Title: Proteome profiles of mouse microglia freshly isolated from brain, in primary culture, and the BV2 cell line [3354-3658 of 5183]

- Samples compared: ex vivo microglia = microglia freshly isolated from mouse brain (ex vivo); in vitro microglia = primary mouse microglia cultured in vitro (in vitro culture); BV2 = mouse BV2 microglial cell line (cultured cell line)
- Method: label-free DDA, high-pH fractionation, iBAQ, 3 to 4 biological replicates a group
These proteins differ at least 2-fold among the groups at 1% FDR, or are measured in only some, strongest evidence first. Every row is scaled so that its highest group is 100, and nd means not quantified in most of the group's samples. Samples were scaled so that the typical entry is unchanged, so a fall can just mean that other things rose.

Gene,Protein name,ex vivo microglia,in vitro microglia,BV2
Lyrm4,LYR motif-containing protein 4,36,22,100
Pacs1,Phosphofurin acidic cluster sorting protein 1,44,100,28
Kbtbd4,Kelch repeat and BTB domain-containing protein 4,32,11,100
Pdxk,Pyridoxal kinase,45,30,100
Apobec3,DNA dC->dU-editing enzyme APOBEC-3,13,80,100
Sae1,SUMO-activating enzyme subunit 1,100,31,35
Clp1,Polyribonucleotide 5'-hydroxyl-kinase Clp1,100,23,31
Psme2,Proteasome activator complex subunit 2,83,100,37
Entpd6,Ectonucleoside triphosphate diphosphohydrolase 6,100,nd,27
Tcp1,T-complex protein 1 subunit alpha,30,49,100
Pdcd4,Programmed cell death protein 4,100,18,57
Gpn1,GPN-loop GTPase 1,11,24,100
Hnrnpll,Heterogeneous nuclear ribonucleoprotein L-like,100,32,47
Dhx36,ATP-dependent DNA/RNA helicase DHX36,25,27,100
Rab3a,Ras-related protein Rab-3A,100,35,20
Eif3c,Eukaryotic translation initiation factor 3 subunit C,32,90,100
Ptpn23,Tyrosine-protein phosphatase non-receptor type 23,31,100,67
Fcer1g,High affinity immunoglobulin epsilon receptor subunit gamma,100,25,42
Patl1,Protein PAT1 homolog 1,15,39,100
Znf330,Zinc finger protein 330,15,15,100
Dph2,2-(3-amino-3-carboxypropyl)histidine synthase subunit 2,14,14,100
Usp39,Ubiquitin carboxyl-terminal hydrolase 39,100,32,31
Fgf1,Fibroblast growth factor 1,100,11,34
Ppp4r2,Serine/threonine-protein phosphatase 4 regulatory subunit 2,100,29,57
Ddx39b,Spliceosome RNA helicase Ddx39b,100,38,35
Arpc3,Actin-related protein 2/3 complex subunit 3,51,100,32
Ppid,Peptidyl-prolyl cis-trans isomerase D,31,32,100
Mettl2,tRNA N(3)-cytidine methyltransferase METTL2,nd,16,100
Ankrd49,Ankyrin repeat domain-containing protein 49,12,20,100
As3mt,Arsenite methyltransferase,100,25,nd
Serbp1,SERPINE1 mRNA-binding protein 1,42,32,100
Ssbp2,Single-stranded DNA-binding protein 2,100,nd,14
Ostm1,Osteopetrosis-associated transmembrane protein 1,11,100,76
Tssc4,U5 small nuclear ribonucleoprotein TSSC4,100,27,37
Cpeb4,Cytoplasmic polyadenylation element-binding protein 4,23,60,100
Entpd4,Ectonucleoside triphosphate diphosphohydrolase 4,62,100,12
Top1,DNA topoisomerase 1,100,31,90
Lsm4,U6 snRNA-associated Sm-like protein LSm4,100,26,32
Trappc6b,Trafficking protein particle complex subunit 6B,25,100,41
Txndc15,Thioredoxin domain-containing protein 15,23,100,63
Dusp22,Dual specificity protein phosphatase 22,22,nd,100
Park7,Parkinson disease protein 7 homolog,100,44,35
Slc38a10,Solute carrier family 38 member 10,100,82,25
Pex11a,Peroxisomal membrane protein 11A,10,nd,100
Tial1,Nucleolysin TIAR,100,35,33
Mrpl46,Large ribosomal subunit protein mL46,25,40,100
Nup50,Nuclear pore complex protein Nup50,89,29,100
Hectd1,E3 ubiquitin-protein ligase HECTD1,25,85,100
Supt16h,FACT complex subunit SPT16,100,28,62
Asf1a,Histone chaperone ASF1A,100,16,44
Trem2,Triggering receptor expressed on myeloid cells 2,80,100,23
Prxl2a,Peroxiredoxin-like 2A,100,30,28
Myo5a,Unconventional myosin-Va,15,100,90
Nt5c3b,7-methylguanosine phosphate-specific 5'-nucleotidase,28,38,100
Snx10,Sorting nexin-10,15,100,73
Hyou1,Hypoxia up-regulated protein 1,38,100,77
Kpna2,Importin subunit alpha-1,47,22,100
Wdr24,GATOR2 complex protein WDR24,100,17,53
Adprs,ADP-ribosylhydrolase ARH3,100,65,28
Rpl18,Large ribosomal subunit protein eL18,36,36,100
Ppa1,Inorganic pyrophosphatase,28,57,100
Eml4,Echinoderm microtubule-associated protein-like 4,100,34,49
Twf2,Twinfilin-2,99,100,37
Pgm2l1,"Glucose 1,6-bisphosphate synthase",43,100,18
Tulp3,Tubby-related protein 3,16,28,100
Arrb1,Beta-arrestin-1,100,31,37
Filip1l,Filamin A-interacting protein 1-like,22,100,11
Rrp8,Ribosomal RNA-processing protein 8,100,18,82
Pgm5,Phosphoglucomutase-like protein 5,100,nd,13
Naa50,N-alpha-acetyltransferase 50,28,81,100
Rnaseh1,Ribonuclease H1,100,12,72
Gphn,Gephyrin,30,55,100
Arpc2,Actin-related protein 2/3 complex subunit 2,41,100,37
Dars2,"Aspartate--tRNA ligase, mitochondrial",19,19,100
Kcnk13,Potassium channel subfamily K member 13,13,100,16
Slc25a10,Mitochondrial dicarboxylate carrier,24,55,100
Ap1m1,AP-1 complex subunit mu-1,33,100,49
Hgfac,Hepatocyte growth factor activator serine protease,nd,100,11
Rttn,Rotatin,20,54,100
Lrrc59,Leucine-rich repeat-containing protein 59,32,100,81
Mcee,"Methylmalonyl-CoA epimerase, mitochondrial",15,24,100
Cxcr4,C-X-C chemokine receptor type 4,nd,100,14
Plscr1,Phospholipid scramblase 1,nd,19,100
Rpl38,Large ribosomal subunit protein eL38,31,95,100
Mitd1,MIT domain-containing protein 1,15,65,100
Crat,Carnitine O-acetyltransferase,94,100,28
Mapt,Microtubule-associated protein tau,100,nd,22
Nup205,Nucleoporin 205,100,31,61
Ptk2b,Protein-tyrosine kinase 2-beta,29,100,35
Mospd2,Motile sperm domain-containing protein 2,29,77,100
Dnajb11,DnaJ homolog subfamily B member 11,35,100,65
Cox7c,"Cytochrome c oxidase subunit 7C, mitochondrial",100,nd,20
Aar2,Protein AAR2 homolog,21,14,100
Stard3,StAR-related lipid transfer protein 3,43,100,29
Dpp8,Dipeptidyl peptidase 8,41,100,17
Lrp1,Prolow-density lipoprotein receptor-related protein 1,33,100,56
Lpp,Lipoma-preferred partner homolog,29,100,22
Prpf8,Pre-mRNA-processing-splicing factor 8,100,35,33
Spin1,Spindlin-1,100,21,23
Prpsap1,Phosphoribosyl pyrophosphate synthase-associated protein 1,33,100,93
Khdc4,KH homology domain-containing protein 4,100,19,39
Tmem30a,Cell cycle control protein 50A,68,100,25
Arf4,ADP-ribosylation factor 4,65,100,30
Ap3m1,AP-3 complex subunit mu-1,32,100,72
Tbc1d9b,TBC1 domain family member 9B,97,100,29
Acsf2,"Medium-chain acyl-CoA ligase ACSF2, mitochondrial",100,51,31
Srf,Serum response factor,100,nd,21
Skic2,Superkiller complex protein 2,25,28,100
Map1a,Microtubule-associated protein 1A,100,19,nd
Tnrc6a,Trinucleotide repeat-containing gene 6A protein,16,nd,100
Coa5,Cytochrome c oxidase assembly factor 5,18,47,100
Galk1,Galactokinase,35,52,100
Nfkbie,NF-kappa-B inhibitor epsilon,100,nd,10
Mpi,Mannose-6-phosphate isomerase,100,24,29
Mtatp6,ATP synthase F(0) complex subunit a,14,56,100
Hspb1,Heat shock protein beta-1,39,100,nd
Traf3ip2,E3 ubiquitin ligase TRAF3IP2,100,nd,12
Eef2kmt,Protein-lysine N-methyltransferase EEF2KMT,nd,18,100
Mfap1b/Mfap1a,Microfibrillar-associated protein 1B,100,19,31
Rdh12,Retinol dehydrogenase 12,50,100,14
Hsp90aa1,Heat shock protein HSP 90-alpha,35,40,100
Gda,Guanine deaminase,100,15,nd
S100a13,Protein S100-A13,41,13,100
Rpf2,Ribosome production factor 2 homolog,37,24,100
Snrpf,Small nuclear ribonucleoprotein F,100,26,69
Acy3,N-acyl-aromatic-L-amino acid amidohydrolase (carboxylate-forming),nd,16,100
Rnf146,E3 ubiquitin-protein ligase RNF146,100,nd,15
Aarsd1,Alanyl-tRNA editing protein Aarsd1,28,76,100
Sf3b5,Splicing factor 3B subunit 5,100,nd,22
Med23,Mediator of RNA polymerase II transcription subunit 23,100,26,58
Guf1,"Translation factor Guf1, mitochondrial",12,18,100
Slc35e1,Solute carrier family 35 member E1,100,82,17
Lrmda,Leucine-rich melanocyte differentiation-associated protein,18,100,nd
Pak1ip1,p21-activated protein kinase-interacting protein 1,47,17,100
Lsm14a,Protein LSM14 homolog A,100,73,30
Banf1,Barrier-to-autointegration factor,17,nd,100
Vars2,"Valine--tRNA ligase, mitochondrial",34,21,100
Pnpo,Pyridoxine-5'-phosphate oxidase,100,42,27
Txndc17,Thioredoxin domain-containing protein 17,61,21,100
Ptbp1,Polypyrimidine tract-binding protein 1,100,41,35
Papss2,Bifunctional 3'-phosphoadenosine 5'-phosphosulfate synthase 2,11,100,nd
Eif3d,Eukaryotic translation initiation factor 3 subunit D,34,77,100
Sf3b3,Splicing factor 3B subunit 3,100,37,36
Prcp,Lysosomal Pro-X carboxypeptidase,24,100,21
Herc6,E3 ISG15--protein ligase Herc6,nd,100,13
Pkp2,Plakophilin-2,nd,13,100
Cinp,Cyclin-dependent kinase 2-interacting protein,16,nd,100
Stat3,Signal transducer and activator of transcription 3,66,100,34
Skp1,S-phase kinase-associated protein 1,100,26,87
Rab11a,Ras-related protein Rab-11A,19,100,65
Fhod1,FH1/FH2 domain-containing protein 1,30,100,35
Map2k2,Dual specificity mitogen-activated protein kinase kinase 2,59,100,34
Aqr,RNA helicase aquarius,100,25,44
Tmem165,Putative divalent cation/proton antiporter TMEM165,32,100,56
Rbbp7,Histone-binding protein RBBP7,100,33,88
Slc25a44,Solute carrier family 25 member 44,18,nd,100
Nop58,Nucleolar protein 58,100,29,48
Angel2,Protein angel homolog 2,100,14,19
Pgs1,"CDP-diacylglycerol--glycerol-3-phosphate 3-phosphatidyltransferase, mitochondrial",28,100,52
Wdr59,GATOR2 complex protein WDR59,50,19,100
Inpp5d,"Phosphatidylinositol 3,4,5-trisphosphate 5-phosphatase 1",53,100,37
Tom1,Target of Myb1 membrane trafficking protein,33,99,100
Smad4,Mothers against decapentaplegic homolog 4,100,14,50
Nup58,Nucleoporin p58/p45,100,29,40
Eif3j1,Eukaryotic translation initiation factor 3 subunit J-A,31,45,100
Snrnp200,U5 small nuclear ribonucleoprotein 200 kDa helicase,100,36,34
Plxnb2,Plexin-B2,31,100,38
Hypk,Huntingtin-interacting protein K,22,27,100
Ccdc88b,Coiled-coil domain-containing protein 88B,31,80,100
Nkiras2,NF-kappa-B inhibitor-interacting Ras-like protein 2,18,54,100
Palm,Paralemmin-1,100,nd,23
Ugp2,UTP--glucose-1-phosphate uridylyltransferase,36,57,100
Ipo13,Importin-13,100,27,42
Csde1,Cold shock domain-containing protein E1,33,47,100
Trim65,E3 ubiquitin-protein ligase TRIM65,93,100,26
Gpat4,Glycerol-3-phosphate acyltransferase 4,17,26,100
Arl8a,ADP-ribosylation factor-like protein 8A,30,100,77
Q9CWU4,UPF0690 protein C1orf52 homolog,100,16,56
Gtf2e1,General transcription factor IIE subunit 1,83,26,100
Samd4b,Protein Smaug homolog 2,17,100,43
Agl,Glycogen debranching enzyme,50,100,29
Fbxl8,F-box/LRR-repeat protein 8,17,25,100
Arhgap17,Rho GTPase-activating protein 17,71,100,31
Eif3f,Eukaryotic translation initiation factor 3 subunit F,29,41,100
Gmds,"GDP-mannose 4,6 dehydratase",27,32,100
Cct4,T-complex protein 1 subunit delta,33,70,100
Jak2,Tyrosine-protein kinase JAK2,13,100,21
Etnk1,Ethanolamine kinase 1,67,100,18
Ubl7,Ubiquitin-like protein 7,23,nd,100
Col11a1,Collagen alpha-1(XI) chain,nd,100,13
Ap1s2,AP-1 complex subunit sigma-2,18,100,nd
Armc5,Armadillo repeat-containing protein 5,100,nd,18
Telo2,Telomere length regulation protein TEL2 homolog,15,17,100
Nt5c3a,Cytosolic 5'-nucleotidase 3A,26,100,91
Mospd1,Motile sperm domain-containing protein 1,12,29,100
Znf106,Zinc finger protein 106,92,13,100
Chpf2,Hexosyltransferase,53,100,11
Mrpl20,Large ribosomal subunit protein bL20m,17,29,100
Mtmr9,Myotubularin-related protein 9,53,100,29
Alkbh3,Alpha-ketoglutarate-dependent dioxygenase alkB homolog 3,40,25,100
Rpp21,Ribonuclease P protein subunit p21,24,nd,100
Gpr34,Probable G-protein coupled receptor 34,100,12,nd
Abcb8,Mitochondrial potassium channel ATP-binding subunit,37,13,100
Prdx6,Peroxiredoxin-6,34,100,77
Ptpra,Receptor-type tyrosine-protein phosphatase alpha,31,100,83
Slc36a4,Neutral amino acid uniporter 4,23,97,100
Pip4k2b,Phosphatidylinositol 5-phosphate 4-kinase type-2 beta,100,64,22
Hus1,Checkpoint protein HUS1,52,22,100
Gaa,Lysosomal alpha-glucosidase,25,100,84
Ints14,Integrator complex subunit 14,100,22,70
Pum2,Pumilio homolog 2,70,22,100
Lmbrd1,Lysosomal cobalamin transport escort protein LMBD1,29,100,85
Stap1,Signal-transducing adaptor protein 1,nd,21,100
Rapgef2,Rap guanine nucleotide exchange factor 2,100,34,23
Sfn,14-3-3 protein sigma,100,99,27
Grsf1,G-rich sequence factor 1,19,29,100
Dok1,Docking protein 1,100,53,33
Mtco1,Cytochrome c oxidase subunit 1,16,25,100
Eif2s1,Eukaryotic translation initiation factor 2 subunit 1,36,47,100
Prpf4,U4/U6 small nuclear ribonucleoprotein Prp4,100,30,54
Papolg,Poly(A) polymerase gamma,100,nd,18
Rpusd2,Pseudouridylate synthase RPUSD2,26,nd,100
Sod1,Superoxide dismutase [Cu-Zn],87,100,36
Mgat4a,"Alpha-1,3-mannosyl-glycoprotein 4-beta-N-acetylglucosaminyltransferase A",100,27,nd
Canx,Calnexin,71,100,37
Cyb5r3,NADH-cytochrome b5 reductase 3,41,100,39
Mtfp1,Mitochondrial fission process protein 1,15,nd,100
Lmna,Prelamin-A/C,35,43,100
Camk1d,Calcium/calmodulin-dependent protein kinase type 1D,51,100,27
Nova2,RNA-binding protein Nova-2,100,17,29
Ints6,Integrator complex subunit 6,32,14,100
Ralbp1,RalA-binding protein 1,16,92,100
Gtpbp8,GTP-binding protein 8,20,20,100
Arhgdia,Rho GDP-dissociation inhibitor 1,67,100,38
Stk24,Serine/threonine-protein kinase 24,37,100,34
Tmem106c,Transmembrane protein 106C,12,19,100
Sccpdh,Saccharopine dehydrogenase-like oxidoreductase,100,38,29
Ctdp1,RNA polymerase II subunit A C-terminal domain phosphatase,100,27,32
Ccdc85c,Coiled-coil domain-containing protein 85C,25,nd,100
Fuca2,Plasma alpha-L-fucosidase,20,100,42
Fbrs,Probable fibrosin-1,100,nd,16
Sort1,Sortilin,27,100,nd
Mcf2l,Guanine nucleotide exchange factor DBS,20,100,16
Nop9,Nucleolar protein 9,92,25,100
Ubr4,E3 ubiquitin-protein ligase UBR4,31,100,69
Trmt5,tRNA (guanine(37)-N(1))-methyltransferase,78,26,100
Sap30bp,SAP30-binding protein,100,20,46
Carnmt1,Carnosine N-methyltransferase,24,19,100
Hexim1,Protein HEXIM1,100,30,32
Rdh5,Retinol dehydrogenase 5,12,100,nd
Phb1,Prohibitin 1,37,45,100
Smad1,Mothers against decapentaplegic homolog 1,100,24,15
Pacs2,Phosphofurin acidic cluster sorting protein 2,96,100,27
Etfdh,"Electron transfer flavoprotein-ubiquinone oxidoreductase, mitochondrial",100,79,34
Vac14,Protein VAC14 homolog,35,98,100
Setdb1,Histone-lysine N-methyltransferase SETDB1,16,100,77
Pdk2,"[Pyruvate dehydrogenase (acetyl-transferring)] kinase isozyme 2, mitochondrial",100,15,22
Rpsa,Small ribosomal subunit protein uS2,51,31,100
Man2a1,Alpha-mannosidase 2,33,100,93
Mrm1,"rRNA methyltransferase 1, mitochondrial",15,100,32
Idh3g,"Isocitrate dehydrogenase [NAD] subunit gamma 1, mitochondrial",38,35,100
Exosc3,Exosome complex component RRP40,100,29,63
Nrbp1,Nuclear receptor-binding protein,23,100,41
Flot1,Flotillin-1,30,100,69
Ramac,RNA guanine-N7 methyltransferase activating subunit,100,29,65
Harbi1,Putative nuclease HARBI1,100,nd,12
Tecpr2,Tectonin beta-propeller repeat containing 2,16,22,100
Trappc9,Trafficking protein particle complex subunit 9,41,100,25
Bles03,UPF0696 protein C11orf68 homolog,78,100,24
Alg9,"Alpha-1,2-mannosyltransferase ALG9",62,100,21
Wac,WW domain-containing adapter protein with coiled-coil,100,23,13
Twnk,Twinkle mtDNA helicase,100,nd,18
Qtrt2,Queuine tRNA-ribosyltransferase accessory subunit 2,19,20,100
Dctn2,Dynactin subunit 2,44,100,34
Cct7,T-complex protein 1 subunit eta,35,64,100
Cyp4v2,Cytochrome P450 4V2,32,100,19
Got1,"Aspartate aminotransferase, cytoplasmic",37,87,100
Pkn2,Serine/threonine-protein kinase N2,26,99,100
Commd7,COMM domain-containing protein 7,100,18,90
Smpd4,Sphingomyelin phosphodiesterase 4,100,27,38
Dock1,Dedicator of cytokinesis protein 1,81,100,26
Prkdc,DNA-dependent protein kinase catalytic subunit,100,nd,35
Cherp,Calcium homeostasis endoplasmic reticulum protein,100,37,34
Eif5,Eukaryotic translation initiation factor 5,45,32,100
Hycc2,Hyccin 2,15,72,100
Cryz,Quinone oxidoreductase,100,32,41
Prkci,Protein kinase C iota type,12,100,99
Ints9,Integrator complex subunit 9,100,25,36
Clint1,Clathrin interactor 1,28,100,46
Vnn1,Pantetheinase,nd,100,18
Gpsm3,G-protein-signaling modulator 3,11,nd,100
Lars2,"Probable leucine--tRNA ligase, mitochondrial",27,35,100
Hdac1,Histone deacetylase 1,100,29,28
Dcun1d2,DCN1-like protein 2,100,23,56
Tsg101,Tumor susceptibility gene 101 protein,60,100,33
Eef1a2,Elongation factor 1-alpha 2,100,17,nd
Fam50a,Protein FAM50A,72,28,100
Dcaf11,DDB1- and CUL4-associated factor 11,100,22,31
Ccdc47,PAT complex subunit CCDC47,100,57,30
Bloc1s3,Biogenesis of lysosome-related organelles complex 1 subunit 3,16,83,100
Atn1,Atrophin-1,100,nd,12
Ric8b,Chaperone Ric-8B,13,100,57
Vps35,Vacuolar protein sorting-associated protein 35,38,100,61
Vps26a,Vacuolar protein sorting-associated protein 26A,32,100,80
Snrpg,Small nuclear ribonucleoprotein G,100,22,37